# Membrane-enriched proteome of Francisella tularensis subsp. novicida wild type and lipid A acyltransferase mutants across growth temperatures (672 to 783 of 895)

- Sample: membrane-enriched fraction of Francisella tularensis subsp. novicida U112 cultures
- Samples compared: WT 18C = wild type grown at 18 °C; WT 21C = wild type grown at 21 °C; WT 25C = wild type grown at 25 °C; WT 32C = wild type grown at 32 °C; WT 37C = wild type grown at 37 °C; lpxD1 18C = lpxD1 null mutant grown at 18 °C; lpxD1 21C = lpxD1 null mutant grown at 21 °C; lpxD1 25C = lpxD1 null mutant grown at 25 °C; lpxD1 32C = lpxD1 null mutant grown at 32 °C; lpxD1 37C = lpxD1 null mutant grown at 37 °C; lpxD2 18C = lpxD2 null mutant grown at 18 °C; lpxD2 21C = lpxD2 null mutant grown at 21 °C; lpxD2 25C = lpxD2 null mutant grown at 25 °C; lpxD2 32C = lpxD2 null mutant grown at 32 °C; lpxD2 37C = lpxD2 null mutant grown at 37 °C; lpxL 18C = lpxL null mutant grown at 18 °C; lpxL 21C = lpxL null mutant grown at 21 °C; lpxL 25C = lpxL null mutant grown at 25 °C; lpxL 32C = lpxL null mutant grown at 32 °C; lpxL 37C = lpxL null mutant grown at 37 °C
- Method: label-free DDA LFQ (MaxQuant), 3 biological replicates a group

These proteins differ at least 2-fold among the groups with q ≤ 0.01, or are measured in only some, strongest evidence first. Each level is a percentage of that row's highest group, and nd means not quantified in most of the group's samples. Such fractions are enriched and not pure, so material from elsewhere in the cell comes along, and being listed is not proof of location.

gene_name,accession,protein_name,WT 18C,WT 21C,WT 25C,WT 32C,WT 37C,lpxD1 18C,lpxD1 21C,lpxD1 25C,lpxD1 32C,lpxD1 37C,lpxD2 18C,lpxD2 21C,lpxD2 25C,lpxD2 32C,lpxD2 37C,lpxL 18C,lpxL 21C,lpxL 25C,lpxL 32C,lpxL 37C
aroB,A0Q706,3-dehydroquinate synthase,nd,nd,37,nd,nd,nd,nd,nd,68,nd,43,24,31,100,nd,nd,21,24,44,nd
aspS,A0Q475,Aspartate--tRNA(Asp/Asn) ligase,49,37,33,15,30,20,29,28,19,42,36,31,55,100,40,36,21,21,27,48
rhtB,A0Q7Q6,Homoserine/threonine efflux family protein,16,14,20,nd,39,19,24,16,nd,nd,19,17,34,100,nd,16,25,29,49,44
ackA,A0Q471,Acetate kinase,42,61,91,nd,nd,nd,79,nd,89,nd,19,23,55,nd,nd,24,nd,nd,100,nd
FTN_0083,A0Q429,Uncharacterized protein,62,75,73,100,99,76,77,67,63,36,75,80,62,76,38,65,85,68,72,78
rdgC,A0Q615,Recombination-associated protein RdgC,53,42,35,nd,nd,30,26,41,100,nd,69,38,39,73,nd,64,29,31,nd,77
FTN_0065,A0Q411,Uncharacterized protein,43,46,nd,nd,nd,54,82,69,nd,nd,30,37,58,100,nd,nd,nd,nd,nd,nd
ubiG,A0Q4R2,Ubiquinone biosynthesis O-methyltransferase,76,92,70,48,45,49,50,63,89,49,57,70,69,51,100,61,82,75,72,50
recN,A0Q500,DNA repair protein RecN,47,36,49,65,93,94,100,80,63,94,53,43,65,68,60,45,36,43,46,75
FTN_0037,A0Q3Y3,Uncharacterized protein,32,46,74,70,54,35,nd,39,30,nd,25,48,35,nd,nd,38,56,76,63,100
FTN_0632,A0Q5L0,Deoxyguanosinetriphosphate triphosphohydrolase-like protein,61,39,40,nd,37,79,93,75,64,63,44,28,34,100,nd,38,37,31,nd,46
rpoZ,A0Q5J3,DNA-directed RNA polymerase subunit omega,37,55,54,80,96,72,58,72,62,34,49,74,54,100,23,39,55,44,48,79
folD,A0Q505,Bifunctional protein FolD,57,nd,27,nd,52,22,nd,nd,42,70,49,nd,nd,100,nd,72,nd,36,38,60
alr,A0Q5X2,Alanine racemase,nd,23,51,nd,nd,32,29,55,100,nd,nd,20,52,75,nd,nd,47,18,76,48
FTN_1413,A0Q7R7,AAA family-ATPase,32,52,60,75,67,100,86,60,58,80,45,55,83,49,77,38,51,50,54,57
pip,A0Q8L8,Proline iminopeptidase,27,21,20,nd,49,39,67,58,29,30,23,20,26,100,nd,17,nd,nd,22,33
lpxC,A0Q4B0,UDP-3-O-acyl-N-acetylglucosamine deacetylase,52,34,31,29,51,48,48,33,18,72,38,55,41,100,52,42,23,20,26,57
trkA,A0Q672,Trk system potassium uptake protein TrkA,82,100,67,65,47,63,65,62,58,39,71,74,58,33,48,65,69,63,57,45
FTN_1158,A0Q729,Methyltransferase,39,31,29,nd,nd,74,81,53,37,100,44,28,73,74,nd,33,26,21,26,nd
pilT,A0Q8B6,Type IV pili nucleotide-binding protein,79,68,70,47,57,56,61,42,41,47,78,83,84,67,49,86,89,100,85,99
FTN_1151,A0Q722,Uncharacterized protein,73,72,68,90,66,96,78,77,76,89,76,72,60,29,74,99,100,84,67,82
lipA,A0Q6Q2,Lipoyl synthase,54,42,56,68,93,35,44,36,65,56,50,55,60,100,51,58,48,50,61,69
ttcA1,A0Q6E3,tRNA-cytidine(32) 2-sulfurtransferase 1,53,72,87,81,55,41,43,44,50,57,56,80,81,63,66,57,79,89,100,52
FTN_1270,A0Q7D6,Uncharacterized protein,40,47,62,61,60,35,39,65,68,100,34,44,45,34,52,33,53,67,73,72
FTN_0389,A0Q4X7,"Type IV pili, pilus assembly protein",48,42,46,63,78,64,64,71,83,60,47,54,44,38,53,66,64,71,69,100
FTN_0839,A0Q662,Succinylglutamate desuccinylase/Aspartoacylase catalytic domain-containing protein,23,20,nd,nd,nd,34,36,32,nd,nd,38,18,100,nd,nd,nd,nd,23,nd,nd
FTN_1257,A0Q7C3,Uncharacterized protein,37,57,52,100,81,50,56,55,67,49,46,59,46,34,57,63,87,49,60,72
secF,A0Q6W5,Protein-export membrane protein SecF,72,80,64,100,71,63,57,64,48,43,66,68,67,29,67,76,71,81,68,60
FTN_0427,A0Q515,Uncharacterized protein,73,51,66,36,62,48,45,44,45,38,59,55,50,64,58,100,93,58,74,98
rimP,A0Q8F5,Ribosome maturation factor RimP,59,78,48,50,44,77,45,47,49,47,100,84,79,55,46,77,95,90,70,33
FTN_1750,A0Q8N6,Acyltransferase,94,78,65,76,67,92,83,92,100,46,65,51,69,27,29,53,43,73,80,68
ribD,A0Q460,Riboflavin biosynthesis protein RibD,71,100,78,76,48,50,40,44,51,47,65,84,65,44,62,55,88,100,78,64
galT,A0Q5R3,Galactose-1-phosphate uridylyltransferase,23,27,23,34,77,35,26,44,26,44,29,nd,30,100,nd,29,33,41,45,72
FTN_1213,A0Q779,"Glycosyl transferase, family 2",72,92,67,75,34,97,72,79,71,58,68,76,72,68,nd,81,100,100,82,66
FTN_1586,A0Q881,"Sugar transporter, MFS superfamily",nd,51,60,62,33,42,29,48,65,60,32,38,100,nd,nd,33,48,94,76,31
FTN_0439,A0Q527,Uncharacterized protein,34,22,48,32,46,44,62,100,64,45,41,29,53,25,61,42,42,42,28,49
lnt,A0Q6T9,Apolipoprotein N-acyltransferase,71,91,100,64,56,100,90,99,84,nd,81,91,92,54,64,85,73,83,82,42
ftsB,A0Q5K0,Cell division protein FtsB,74,74,72,nd,37,100,66,70,65,nd,70,67,64,46,nd,94,73,100,58,37
pyk,A0Q7J0,Pyruvate kinase,40,32,27,33,38,30,42,100,30,25,47,47,25,68,60,80,28,36,41,31
tolR,A0Q4U4,Tol-Pal system protein TolR,46,62,71,100,94,56,49,59,59,46,55,64,63,51,79,67,73,87,84,78
FTN_0182,A0Q4C7,ATP-binding cassette (ABC) superfamily protein,95,100,56,46,56,57,65,63,99,43,68,96,73,25,nd,71,84,52,53,56
FTN_1184,A0Q755,Hypothetical membrane protein,40,76,59,79,59,34,32,48,43,64,58,50,54,30,100,40,59,71,75,62
FTN_0407,A0Q4Z5,Amino acid transporter (AAT) family protein,89,100,nd,82,66,52,43,49,44,45,57,65,79,nd,nd,74,78,100,95,71
FTN_1071,A0Q6U3,Uncharacterized protein,nd,nd,25,nd,100,57,58,67,56,nd,nd,37,nd,77,nd,nd,nd,nd,nd,nd
rpoA2,A0Q7R6,DNA-directed RNA polymerase subunit alpha 2,46,62,61,84,100,67,60,59,48,81,75,68,55,85,77,60,59,54,49,74
dsbB,A0Q8A3,Disulfide bond formation protein,nd,nd,nd,58,43,100,82,82,51,nd,57,68,49,38,nd,59,78,58,44,35
blaA,A0Q6M5,Beta-lactamase,65,100,70,96,87,45,56,46,56,46,56,68,60,69,64,59,93,76,68,43
ilvE,A0Q409,Branched-chain-amino-acid aminotransferase,68,46,51,95,58,57,78,39,31,64,91,57,56,91,100,94,52,58,57,65
FTN_1380,A0Q7N5,Aspartate/tyrosine/aromatic aminotransferase,74,38,46,24,36,35,61,57,56,100,70,41,55,83,58,55,32,32,43,38
plsX,A0Q7J6,Phosphate acyltransferase,50,69,64,79,64,84,76,97,94,88,55,69,64,56,46,51,100,96,92,60
FTN_1554,A0Q853,Hypothetical membrane protein,nd,nd,41,72,55,44,22,nd,48,nd,nd,19,38,nd,100,38,40,51,43,53
FTN_0451,A0Q539,"Signal transduction protein with a PAS, a PAC, an EAL and a GGDEF domain",42,43,45,100,51,30,44,39,47,nd,33,51,71,71,nd,31,30,39,48,87
FTN_0428,A0Q516,Uncharacterized protein,82,65,65,100,86,80,74,95,70,52,90,70,60,55,32,78,67,64,67,53
rpiA,A0Q756,Ribose-5-phosphate isomerase A,92,44,44,54,37,46,53,54,76,51,51,63,42,19,52,70,58,63,100,48
frr,A0Q4H4,Ribosome-recycling factor,19,21,31,25,49,22,37,26,28,66,35,19,32,100,39,28,19,27,31,46
fabG,A0Q7J9,Beta-ketoacyl-ACP reductase,68,45,42,34,51,25,31,28,26,65,55,50,50,100,76,58,48,40,50,90
FTN_0022,A0Q3W8,Histidine acid phosphatase,46,51,58,39,61,55,62,77,100,20,46,56,67,58,55,50,56,49,70,25
FTN_0465,A0Q553,Sua5/YciO/YrdC family protein,40,43,49,64,56,55,38,50,100,72,52,35,41,64,66,39,53,55,73,49
FTN_0837,A0Q660,Uncharacterized protein,84,75,62,nd,nd,54,36,38,42,nd,76,100,55,nd,nd,73,59,63,43,nd
phnA,A0Q6J4,Phosphonoacetate hydrolase,nd,55,51,71,71,36,nd,36,nd,79,79,72,37,nd,nd,67,100,47,nd,92
ftsK,A0Q4N5,Cell division protein FtsK,92,75,72,100,90,72,66,90,71,85,82,100,54,32,99,76,77,61,52,86
FTN_0344,A0Q4T5,Aspartate:alanine exchanger (AAE) family protein,62,65,55,63,55,100,69,98,56,57,41,73,36,nd,47,52,53,48,48,48
pcp,A0Q4F6,Pyrrolidone-carboxylate peptidase,69,86,69,75,55,100,93,83,72,60,69,99,71,89,63,58,62,73,70,36
wbtA,A0Q7T4,"dTDP-glucose 4,6-dehydratase",92,83,63,100,94,63,59,75,80,91,73,81,49,31,96,82,72,71,65,85
mglA,A0Q7F6,"Macrophage growth locus, protein A",58,74,76,69,82,89,59,63,32,40,93,66,70,70,67,69,100,79,36,74
FTN_0206,A0Q4F1,Uncharacterized protein,100,87,72,nd,49,67,75,63,68,nd,81,100,55,48,nd,71,76,55,54,33
oppB,A0Q887,Peptide/opine/nickel uptake transporter (PepT) family protein,43,47,55,nd,51,89,81,62,100,nd,40,41,74,nd,nd,33,38,53,64,nd
FTN_0130,A0Q476,"Glycosyl transferase, group 1",78,68,52,72,57,67,49,57,50,74,84,70,49,31,52,92,99,100,61,73
purD,A0Q508,Multifunctional fusion protein,32,27,33,39,71,29,34,27,24,60,33,27,44,83,25,34,28,29,39,100
purA,A0Q4C3,Adenylosuccinate synthetase,59,35,44,25,42,29,52,37,44,100,66,34,36,100,49,51,31,28,38,59
glgC,A0Q595,Glucose-1-phosphate adenylyltransferase,nd,nd,nd,nd,nd,nd,nd,20,nd,nd,nd,nd,nd,100,nd,nd,nd,nd,nd,nd
nuoF,A0Q8G7,NADH-quinone oxidoreductase subunit F,75,100,78,98,70,81,54,63,63,46,70,89,64,36,40,67,82,77,68,62
FTN_0575,A0Q5F5,Uncharacterized protein,62,43,27,nd,19,45,55,34,27,33,51,39,22,100,nd,45,29,20,35,39
FTN_1705,A0Q8J7,"Peptidase, U32 family",42,62,84,51,42,36,43,40,39,67,60,52,70,81,96,53,71,100,79,40
FTN_1119,A0Q6Z0,Uncharacterized protein,100,100,nd,nd,nd,90,92,35,29,41,89,61,nd,86,nd,77,61,nd,40,76
FTN_1133,A0Q704,Uncharacterized protein,35,24,48,76,55,54,48,57,84,100,40,31,80,41,93,43,58,43,84,82
FTN_1688,A0Q8I0,Uncharacterized protein,37,45,53,46,100,53,37,33,43,30,56,50,45,74,73,34,44,34,82,99
ychF,A0Q6M7,Ribosome-binding ATPase YchF,88,96,64,48,54,56,54,45,38,44,94,71,97,76,27,96,100,55,55,63
FTN_1369,A0Q7M6,Uncharacterized protein,100,58,78,78,75,35,45,65,53,48,68,68,72,48,62,86,70,59,52,40
tolA,A0Q4U5,Group A colicin translocation tolA protein,66,64,58,100,79,92,59,64,49,53,67,66,59,40,91,87,85,76,62,60
FTN_1130,A0Q701,Amino acid-polyamine-organocation (APC) superfamily,39,60,58,nd,70,64,59,69,100,nd,31,49,41,28,nd,34,47,nd,48,32
ispH,A0Q4T9,4-hydroxy-3-methylbut-2-enyl diphosphate reductase,77,57,53,41,83,63,74,44,36,37,78,64,100,83,49,83,51,52,30,100
FTN_1536,A0Q836,Amino acid-polyamine-organocation (APC) superfamily protein,71,100,82,41,54,58,91,60,81,50,42,78,80,37,31,78,73,59,70,47
accC,A0Q5E4,Biotin carboxylase,86,65,61,26,63,29,48,38,26,99,57,51,74,100,81,67,52,37,38,69
pdxT,A0Q5I2,Pyridoxal 5'-phosphate synthase subunit PdxT,35,29,100,55,54,45,49,25,59,49,55,74,62,74,68,44,29,43,49,39
FTN_0491,A0Q572,Uncharacterized protein,70,70,63,75,48,100,68,89,94,59,59,89,60,78,nd,57,74,42,70,39
FTN_0292,A0Q4N3,Uncharacterized protein,75,77,54,100,79,69,41,65,62,66,90,60,53,30,84,54,54,63,76,78
apt,A0Q8C6,Adenine phosphoribosyltransferase,68,47,68,57,58,70,100,61,29,75,79,48,87,97,53,59,42,40,49,74
ribAB,A0Q458,"3,4-dihydroxy-2-butanone 4-phosphate synthase",100,52,79,nd,nd,70,60,67,nd,nd,75,57,80,94,nd,76,37,32,57,76
ubiH,A0Q7A3,2-octaprenyl-6-methoxyphenyl hydroxylase,99,97,87,49,54,51,48,72,100,nd,74,69,73,40,nd,63,81,74,86,73
kdpE,A0Q8K6,Two-component response regulator,nd,48,nd,100,83,80,74,59,nd,66,82,46,45,nd,nd,53,50,55,49,70
FTN_0705,A0Q5T2,Abortive infection bacteriophage resistance protein,50,61,58,nd,nd,43,34,42,nd,nd,72,61,42,58,nd,56,100,78,nd,nd
yjjK,A0Q5B6,(Putative) drug resistance ATPase-1 (Drug RA1) family protein,67,75,34,52,59,78,67,41,29,85,85,67,77,68,69,93,92,86,41,100
FTN_1075,A0Q6U7,Polyphenol oxidase,47,62,62,62,49,nd,34,37,33,89,58,57,69,76,100,53,72,62,61,42
pth,A0Q6M6,Peptidyl-tRNA hydrolase,41,66,57,88,83,46,nd,nd,86,85,82,52,59,90,89,54,65,95,100,65
FTN_1170,A0Q741,Uncharacterized protein,98,97,70,75,66,34,40,42,nd,79,72,62,100,88,nd,86,89,74,73,89
rsuA,A0Q6G8,Pseudouridine synthase,64,85,59,71,58,74,55,49,55,72,72,80,49,57,69,76,100,99,88,48
aroG,A0Q665,Phospho-2-dehydro-3-deoxyheptonate aldolase,66,65,67,77,56,67,56,48,42,57,100,81,60,74,86,89,88,75,73,54
FTN_0456,A0Q544,"Signal transduction protein with a PAS, a PAC, an EAL and a GGDEF domain",41,42,50,nd,66,46,44,43,76,nd,50,39,55,59,nd,39,51,47,83,100
secA,A0Q5P9,Protein translocase subunit SecA,66,87,68,67,59,100,77,64,77,52,80,84,60,67,59,78,96,84,83,49
cysS,A0Q4Q1,Cysteine--tRNA ligase,30,35,34,30,29,48,30,23,28,86,28,29,29,100,81,29,nd,35,29,47
uvrC,A0Q5Q7,UvrABC system protein C,48,45,55,100,45,76,57,46,91,nd,54,45,57,41,nd,48,38,52,61,39
ilvD,A0Q6R5,Dihydroxy-acid dehydratase,66,40,37,31,59,43,60,35,26,100,76,40,38,87,62,65,40,35,36,88
smpB,A0Q735,SsrA-binding protein,36,61,51,94,100,57,57,55,60,90,52,57,50,70,96,44,61,55,52,68
FTN_1218,A0Q784,"Glycosyl transferase, group 1",49,67,56,86,58,67,50,49,41,86,72,71,46,39,100,51,77,55,46,50
rlmE,A0Q526,Ribosomal RNA large subunit methyltransferase E,42,69,83,nd,96,40,55,70,91,88,48,67,78,85,nd,50,76,86,100,nd
FTN_0984,A0Q6K7,"ABC transporter, ATP-binding protein",52,53,75,46,44,57,57,41,44,77,68,53,89,52,77,64,83,100,97,71
nuoG,A0Q8G6,NADH-quinone oxidoreductase,83,94,89,72,87,69,63,89,92,34,71,86,93,39,34,64,70,77,100,72
trxB,A0Q5G0,Thioredoxin reductase,83,25,62,nd,25,28,48,32,39,99,43,24,56,100,47,43,23,41,50,40
FTN_0042,A0Q3Y8,Uncharacterized protein,54,45,34,26,41,61,58,42,44,35,59,46,57,61,nd,49,40,48,41,100
FTN_1053,A0Q6S5,Uncharacterized protein,72,72,67,67,70,74,61,74,72,51,65,62,66,38,54,86,79,98,85,100
nuoD,A0Q8G9,NADH-quinone oxidoreductase subunit D,80,100,82,66,70,79,53,67,70,45,65,91,69,39,59,65,75,75,69,56